**Polar metabolites in serum of fed and fasted mice with or without induced LIF expression (negative-mode HILIC)**

Leukemia inhibitory factor (LIF) is an IL-6-family cytokine linked to cancer cachexia. TgLC mice carry a LIF transgene that tamoxifen switches on, and TgL mice, also given tamoxifen, serve as controls. Serum was taken from both lines either fed or after fasting, and polar metabolites were measured by hydrophilic-interaction LC-MS in negative ion mode.

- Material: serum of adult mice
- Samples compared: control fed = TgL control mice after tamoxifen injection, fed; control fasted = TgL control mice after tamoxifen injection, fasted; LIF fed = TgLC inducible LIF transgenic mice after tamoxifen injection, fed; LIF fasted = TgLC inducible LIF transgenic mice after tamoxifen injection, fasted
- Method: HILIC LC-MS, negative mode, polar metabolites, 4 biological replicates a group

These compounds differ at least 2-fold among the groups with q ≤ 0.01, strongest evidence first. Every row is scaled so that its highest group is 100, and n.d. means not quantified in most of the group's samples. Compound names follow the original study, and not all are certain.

Metabolite,control fed,control fasted,LIF fed,LIF fasted
Methionine sulfoxide,100,5,28,4
3-Hydroxybutyric acid,7,100,14,54
Cytidine,17,73,90,100
N-Acetylglutamic acid,100,24,41,21
Inositol,33,38,95,100
Phenylacetylglycine,19,76,99,100
Thiamine,100,65,59,14
Hypotaurine,100,24,13,31
Hydroxyphenylpyruvic acid,100,35,34,30
Hippuric acid,62,29,100,17
N-Acetylglycine,18,52,25,100
Taurine,32,46,70,100
Phenylpyruvic acid,100,30,48,28
Phenyllactic acid,56,26,100,87
Glutathione,100,58,51,23
Ornithine,100,35,62,47
3-Ureidopropionic acid,51,100,25,29
Uridine,38,95,82,100
2-Oxoglutaric acid,100,50,24,25
2-Hydroxybutyric acid,36,28,68,100
Phenylalanine,100,45,92,91
Methionine,100,42,63,42
Tyrosine,100,50,46,46
Indolelactic acid,56,44,92,100
Thymidine,42,59,65,100
Orotic acid,76,38,100,81
Carnosine,41,100,44,50
N-Acetylmethionine,100,45,72,52
Dimethylglycine,100,69,46,57

The ketone body 3-hydroxybutyrate is far higher in fasted than fed control serum, and reaches only about half that level in fasted LIF mice. Aromatic amino acids such as tyrosine and phenylalanine, together with methionine, are highest in fed control serum. Gut microbe–host co-metabolites, including hippuric acid and phenylacetylglycine, also vary between groups.